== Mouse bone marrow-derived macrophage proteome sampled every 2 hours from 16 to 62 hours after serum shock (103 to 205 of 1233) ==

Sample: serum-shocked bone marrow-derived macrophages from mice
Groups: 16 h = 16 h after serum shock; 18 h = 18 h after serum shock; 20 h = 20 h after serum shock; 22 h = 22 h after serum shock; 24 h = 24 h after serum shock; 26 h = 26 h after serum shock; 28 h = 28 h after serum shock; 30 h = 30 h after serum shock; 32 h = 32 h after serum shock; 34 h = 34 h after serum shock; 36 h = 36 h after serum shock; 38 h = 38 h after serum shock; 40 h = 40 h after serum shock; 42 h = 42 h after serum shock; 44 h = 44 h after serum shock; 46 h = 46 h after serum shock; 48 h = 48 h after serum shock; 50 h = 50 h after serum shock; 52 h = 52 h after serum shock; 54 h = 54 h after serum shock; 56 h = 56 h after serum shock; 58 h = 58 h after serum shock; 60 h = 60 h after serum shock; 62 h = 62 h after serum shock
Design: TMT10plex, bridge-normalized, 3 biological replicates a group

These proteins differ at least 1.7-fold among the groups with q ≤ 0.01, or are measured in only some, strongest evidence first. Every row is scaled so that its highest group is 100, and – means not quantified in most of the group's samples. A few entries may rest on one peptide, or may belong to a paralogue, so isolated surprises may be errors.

gene	description	16 h	18 h	20 h	22 h	24 h	26 h	28 h	30 h	32 h	34 h	36 h	38 h	40 h	42 h	44 h	46 h	48 h	50 h	52 h	54 h	56 h	58 h	60 h	62 h
Scarb2	Lysosome membrane protein 2	40	32	38	39	39	39	42	44	46	50	48	49	50	56	65	57	72	77	74	79	78	80	86	100
Cenpf	Centromere protein F	42	63	70	82	73	100	77	82	90	66	55	76	41	27	31	30	27	22	26	13	17	16	21	23
Melk	Maternal embryonic leucine zipper kinase	55	65	79	87	90	93	74	86	100	55	50	60	49	–	32	26	33	27	29	–	27	22	19	19
Lrrc58	Leucine-rich repeat-containing protein 58	86	90	90	100	74	65	–	34	–	29	–	–	20	15	14	13	12	–	15	10	14	15	15	9
P2rx4	P2X purinoceptor	32	31	31	30	33	35	38	38	39	43	50	38	47	62	58	49	74	67	76	78	91	91	83	100
Galns	N-acetylgalactosamine-6-sulfatase	30	38	29	32	34	36	36	32	36	38	45	41	45	51	48	47	51	62	65	67	71	68	83	100
Panx1	Pannexin-1	86	92	100	93	83	71	64	58	68	57	51	55	44	43	43	35	32	31	36	36	34	36	27	35
Sqle	Squalene monooxygenase	88	85	88	100	82	82	64	68	60	56	44	42	44	35	40	36	28	27	30	27	28	37	16	27
Prmt7	Protein arginine N-methyltransferase 7	89	100	89	91	73	79	57	59	57	55	48	51	48	37	36	29	40	41	38	38	35	41	35	38
Asah2	Neutral ceramidase	36	28	30	36	35	39	45	49	46	46	–	50	51	56	60	63	67	57	74	72	72	73	88	100
Acod1	Cis-aconitate decarboxylase	100	68	55	68	60	56	71	71	61	58	61	43	46	38	45	37	39	32	22	24	25	29	23	21
Abca1	Phospholipid-transporting ATPase ABCA1	30	26	31	31	32	36	54	61	55	52	74	55	68	81	88	81	90	84	87	87	100	81	94	90
Slbp	Histone RNA hairpin-binding protein	62	100	82	79	57	53	29	26	27	33	25	17	–	19	19	22	–	18	20	19	15	17	23	18
Wdhd1	WD repeat and HMG-box DNA-binding protein 1	85	99	94	100	83	98	79	78	100	69	77	81	70	47	40	51	41	35	36	34	34	31	28	27
Gaa	Lysosomal alpha-glucosidase	40	42	40	41	43	47	48	51	50	50	51	51	59	65	59	67	69	72	85	88	100	84	97	94
Scd2	Stearoyl-CoA desaturase 2	83	80	100	81	67	79	73	79	57	71	29	29	25	–	26	15	23	23	–	–	–	18	4	13
Man2b2	Epididymis-specific alpha-mannosidase	39	39	42	39	40	42	45	46	46	52	48	49	53	56	62	61	76	64	82	83	94	79	95	100
Npc1	NPC intracellular cholesterol transporter 1	38	37	40	42	41	45	42	44	42	49	50	51	59	60	65	63	73	74	71	79	85	82	100	98
Naga	Alpha-N-acetylgalactosaminidase	38	40	37	44	39	45	46	45	46	49	54	53	59	60	62	69	77	74	73	79	84	88	98	100
Arsa	Arylsulfatase A	32	35	35	35	41	37	39	40	39	51	42	49	45	61	57	62	61	62	75	80	84	78	95	100
Lig1	DNA ligase	79	100	99	94	82	99	79	79	90	64	81	95	71	49	35	61	41	37	36	34	27	27	30	29
Cenpe	Centromere-associated protein E	55	81	91	100	83	90	75	94	94	64	48	59	46	–	25	26	23	21	24	–	21	24	19	17
Naglu	Alpha-N-acetylglucosaminidase	34	34	33	38	39	42	44	44	46	42	47	53	54	61	62	65	74	73	70	74	81	78	100	99
Ska1	SKA complex subunit 1	45	–	–	100	98	98	88	87	92	–	68	64	59	30	34	32	18	19	18	17	18	21	16	12
Kif4	Chromosome-associated kinesin KIF4	60	78	90	93	100	89	84	92	90	79	80	91	80	49	39	44	39	33	28	29	26	35	22	22
Hmgcs1	Hydroxymethylglutaryl-CoA synthase, cytoplasmic	100	87	77	84	65	65	47	45	46	53	47	43	40	33	31	35	34	27	33	33	33	29	28	28
Ldlr	Low-density lipoprotein receptor	100	97	85	74	76	73	54	55	57	61	50	54	49	45	43	33	32	32	34	28	26	32	22	28
Hpse	Heparanase	28	29	28	34	32	32	37	37	36	42	45	45	46	49	50	70	63	71	66	63	66	66	81	100
Sts	Steryl-sulfatase	33	34	33	32	36	41	41	39	41	46	47	49	49	59	59	60	55	59	66	70	86	78	85	100
Spag5	Sperm-associated antigen 5	45	75	98	99	94	99	76	94	100	86	59	76	46	–	21	36	26	32	16	–	23	39	13	13
Acp2	Lysosomal acid phosphatase	43	39	42	37	37	43	43	43	47	46	52	44	50	61	63	65	73	63	73	83	86	80	100	92
Plod1	Procollagen-lysine,2-oxoglutarate 5-dioxygenase 1	100	86	81	77	73	75	62	64	58	52	56	49	50	44	45	45	38	42	40	35	39	38	35	36
Agps	Alkyldihydroxyacetonephosphate synthase, peroxisomal	95	94	100	93	90	86	82	76	81	81	68	68	59	50	55	46	49	46	42	44	43	43	44	46
Ddx21	Nucleolar RNA helicase 2	100	100	90	95	79	86	64	67	58	54	58	61	51	49	44	47	45	44	45	41	39	37	44	44
Eef2k	Eukaryotic elongation factor 2 kinase	36	44	40	42	47	50	55	57	61	56	65	63	66	74	78	79	79	78	99	100	99	87	94	95
Prcp	Lysosomal Pro-X carboxypeptidase	36	36	30	35	38	38	45	40	43	37	52	38	53	65	66	66	74	79	71	86	78	68	100	98
Gask1b	Golgi-associated kinase 1B	83	94	83	100	69	72	–	51	–	49	–	–	27	22	20	19	32	–	24	28	25	35	22	18
Pcp4l1	Purkinje cell protein 4-like protein 1	84	100	75	76	76	67	75	63	54	70	56	73	49	42	37	41	34	31	29	31	25	15	35	29
Cbr2	Carbonyl reductase [NADPH] 2	33	43	38	37	48	48	54	53	55	53	58	72	76	78	63	82	71	75	79	90	88	73	100	95
Topbp1	DNA topoisomerase 2-binding protein 1	82	100	93	92	81	78	75	74	75	64	59	66	57	43	38	41	43	38	37	35	40	39	30	34
Cks2	Cyclin-dependent kinases regulatory subunit 2	37	81	88	75	69	–	91	77	80	100	–	77	–	59	27	37	–	44	21	24	20	31	14	20
Hexa	Beta-hexosaminidase subunit alpha	34	37	34	33	38	47	37	39	42	39	46	45	53	53	57	55	46	62	66	66	67	66	82	100
Mki67	Proliferation marker protein Ki-67	35	56	61	55	70	75	79	79	95	82	83	100	84	61	38	62	46	38	34	33	32	31	25	21
Rrm1	Ribonucleoside-diphosphate reductase large subunit	80	92	100	84	88	73	74	66	72	59	61	58	58	45	48	39	37	38	39	37	34	32	36	39
Itga6	Integrin alpha-6	96	100	84	76	96	78	64	59	50	52	50	49	43	32	42	37	40	45	38	35	33	40	39	40
Ctsd	Cathepsin D	36	37	38	37	37	37	39	41	39	42	45	44	52	54	55	62	54	64	72	77	72	62	100	85
Manba	Beta-mannosidase	33	34	32	37	35	39	41	41	42	41	47	48	48	53	51	50	69	58	65	69	79	61	100	94
Cit	Citron Rho-interacting kinase	59	71	86	87	76	93	91	89	100	79	80	73	67	36	45	45	35	36	31	23	28	29	30	28
Aurka	Aurora kinase A	49	74	84	80	82	98	91	87	100	82	–	53	58	41	21	22	16	11	18	40	17	26	15	14
Hat1	Histone acetyltransferase type B catalytic subunit	85	100	100	89	79	78	71	64	74	65	59	55	58	47	37	37	36	35	38	37	33	36	27	29
Chek1	Serine/threonine-protein kinase Chk1	91	63	61	100	52	73	51	58	43	49	31	38	26	–	26	18	17	14	32	–	26	24	22	13
Sgsh	Heparan N-sulfatase	25	25	31	29	29	30	42	30	39	34	41	46	47	51	49	45	60	53	76	74	84	64	81	100
Oasl2	2'-5'-oligoadenylate synthase-like protein 2	100	60	65	64	61	49	42	47	46	44	40	37	35	25	33	22	32	29	24	28	25	33	24	31
Rin2	Ras and Rab interactor 2	100	93	88	77	65	63	61	58	56	54	49	60	41	42	37	39	39	65	33	32	33	35	27	26
Scpep1	Retinoid-inducible serine carboxypeptidase	30	32	29	29	32	35	37	40	37	33	36	44	43	52	45	57	48	60	57	68	59	56	95	100
Bcl2l1	Bcl-2-like protein 1	100	90	97	84	62	77	59	70	67	71	48	56	52	44	42	52	42	40	35	39	36	40	46	43
Ttc27	Tetratricopeptide repeat protein 27	100	99	95	89	78	83	75	75	73	71	61	56	57	50	51	39	51	43	45	44	46	53	30	37
St3gal5	Lactosylceramide alpha-2,3-sialyltransferase	100	90	71	69	54	47	49	46	43	–	33	41	31	35	30	27	25	31	26	31	34	24	26	29
Lamp1	Lysosome-associated membrane glycoprotein 1	33	34	35	36	28	36	43	34	42	41	41	42	52	55	53	63	53	58	65	73	72	73	93	100
Idua	Alpha-L-iduronidase	33	30	33	32	34	44	39	36	42	46	52	42	50	54	51	49	94	65	65	67	72	70	86	100
Ltv1	Protein LTV1 homolog	91	100	85	74	61	52	44	43	42	43	38	37	35	33	36	32	33	33	38	42	39	47	41	41
Spc25	Kinetochore protein Spc25	58	78	88	83	87	89	82	59	100	62	81	75	65	42	32	–	29	26	18	46	19	18	24	13
Hirip3	HIRA-interacting protein 3	72	85	80	100	82	75	66	71	72	51	62	63	47	48	47	44	42	39	37	43	33	31	30	30
Tifa	TRAF-interacting protein with FHA domain-containing protein A	46	41	43	43	39	45	48	47	47	51	48	56	62	70	74	66	79	78	77	85	84	81	99	100
Pcyox1	Prenylcysteine oxidase 1	42	38	41	46	48	47	48	51	50	52	59	58	65	65	61	70	70	69	73	75	78	75	91	100
Fdft1	Squalene synthase	100	77	91	75	77	66	52	41	42	66	31	31	30	27	21	20	34	21	32	26	22	40	14	18
St3gal4	CMP-N-acetylneuraminate-beta-galactosamide-alpha-2,3-sialyltransferase 4	39	37	37	40	39	42	54	49	46	55	55	42	61	71	86	67	85	65	99	93	98	92	93	100
App	Amyloid-beta precursor protein	85	100	88	84	86	67	65	63	62	55	57	46	46	39	44	38	45	43	48	50	49	48	48	52
Clec5a	C-type lectin domain family 5 member A	91	98	100	85	68	–	–	–	–	47	–	–	–	–	25	24	–	–	18	–	18	–	19	15
Gch1	GTP cyclohydrolase 1	100	88	83	85	66	62	54	53	55	50	44	42	40	34	34	32	29	33	29	40	25	32	25	29
Sorbs3	Vinexin	29	35	36	38	32	40	38	44	44	44	51	55	60	53	57	58	56	61	100	86	81	79	65	92
Kif15	Kinesin-like protein KIF15	75	95	92	89	95	97	85	87	100	77	81	91	69	53	44	53	41	39	37	39	35	34	33	34
Apoe	Apolipoprotein E	24	29	29	28	32	41	40	45	44	45	43	65	53	67	74	69	73	75	83	77	88	76	96	100
Cd22	B-cell receptor CD22	39	35	38	44	41	45	45	47	44	47	49	53	52	76	61	62	71	64	100	81	87	88	87	85
Ticam2	TIR domain-containing adapter molecule 2	42	41	36	34	46	44	55	55	58	61	68	66	69	80	83	81	100	89	82	78	90	80	82	90
Rbl1	Retinoblastoma-like protein 1	82	95	100	68	79	61	60	57	53	39	32	34	26	–	28	21	22	17	16	–	17	19	19	19
Blmh	Bleomycin hydrolase	40	40	40	41	42	41	42	42	42	46	45	45	48	57	52	64	66	64	73	75	80	65	95	100
Cnrip1	CB1 cannabinoid receptor-interacting protein 1	37	32	36	42	38	45	56	50	51	53	59	59	68	65	58	78	74	63	87	92	88	89	83	100
P4ha1	Prolyl 4-hydroxylase subunit alpha-1	86	100	84	78	87	70	58	49	47	37	38	43	38	25	37	32	32	35	28	24	28	29	37	34
Aoah	Acyloxyacyl hydrolase	29	40	33	33	33	38	43	39	42	43	43	53	53	61	46	64	65	52	89	94	89	80	83	100
Nlrp3	NACHT, LRR and PYD domains-containing protein 3	100	90	92	91	82	77	67	69	72	67	65	58	58	49	54	41	51	51	41	39	44	46	41	39
Tmem135	Transmembrane protein 135	84	96	100	70	90	86	83	80	80	70	62	65	55	46	50	28	44	44	40	38	37	40	30	40
Gpr155	Lysosomal cholesterol signaling protein	25	26	27	28	33	28	47	42	45	40	–	42	67	72	87	62	82	66	92	97	100	98	92	78
Vdac3	Non-selective voltage-gated ion channel VDAC3	48	43	48	46	49	51	51	49	49	52	53	50	53	64	61	65	70	73	74	77	86	84	97	100
Slc1a5	Amino acid transporter	98	100	95	98	80	74	70	70	66	62	60	55	54	46	53	50	50	41	48	40	44	42	43	40
Hsd17b4	Peroxisomal multifunctional enzyme type 2	100	93	91	95	88	92	86	81	85	83	72	67	62	51	54	53	55	49	47	44	48	50	53	51
Fuca2	Plasma alpha-L-fucosidase	100	84	88	60	69	40	81	65	48	69	58	45	39	31	37	30	25	26	23	28	25	24	22	15
Mcm3	DNA replication licensing factor MCM3	86	95	91	100	87	86	74	72	77	60	67	74	67	58	53	63	49	47	50	49	43	39	43	44
Gpnmb	Transmembrane glycoprotein NMB	33	34	28	37	33	43	34	39	36	40	44	43	46	51	53	58	46	64	58	64	56	65	100	96
Plk1	Serine/threonine-protein kinase PLK1	47	68	75	68	77	94	70	68	100	69	52	–	37	37	29	28	18	–	26	34	36	21	27	22
Tceal9	Transcription elongation factor A protein-like 9	20	27	29	31	39	39	46	41	63	39	34	–	52	59	53	67	52	–	100	77	75	56	79	77
Ms4a6d	Membrane-spanning 4-domains subfamily A member 6D	27	18	18	17	15	19	22	24	20	23	32	21	37	50	38	47	67	52	80	49	100	73	55	69
Pld4	5'-3' exonuclease PLD4	51	53	52	49	48	47	46	44	47	52	51	49	50	56	57	63	70	67	78	79	86	86	100	94
Cdk4	Cyclin-dependent kinase 4	96	94	100	98	74	71	54	49	51	53	37	42	35	45	43	46	47	42	52	51	56	57	48	56
Cd68	Macrosialin	43	39	38	39	38	43	42	41	45	38	48	52	57	52	51	60	65	67	75	85	74	75	87	100
Acot8	Acyl-coenzyme A thioesterase 8	92	99	97	98	100	94	91	85	85	81	82	57	55	45	47	36	40	37	35	35	39	36	34	39
Lyz2	Lysozyme C-2	31	33	38	29	33	36	38	35	42	40	50	49	62	61	63	66	53	57	84	91	80	65	87	100
Pex14	Peroxisomal membrane protein PEX14	94	100	91	88	86	88	80	78	91	82	67	63	61	54	52	57	59	51	49	48	47	45	55	51
Gins2	DNA replication complex GINS protein PSF2	82	100	91	80	94	79	72	66	76	67	45	64	55	39	42	49	38	43	38	46	33	37	42	38
Deptor	DEP domain-containing mTOR-interacting protein	32	40	40	33	44	53	62	64	64	79	61	66	80	93	85	84	91	84	100	95	97	97	85	80
Rad51	DNA repair protein RAD51 homolog 1	75	97	95	100	74	78	74	58	85	45	47	44	33	19	27	59	19	15	33	10	26	17	22	33
Galc	Galactocerebrosidase	34	32	35	33	44	45	41	38	42	52	50	46	53	62	60	65	66	68	79	71	86	73	91	100
Ctbs	Di-N-acetylchitobiase	33	40	37	33	40	42	38	39	40	43	41	46	50	52	54	52	59	68	66	68	72	64	100	98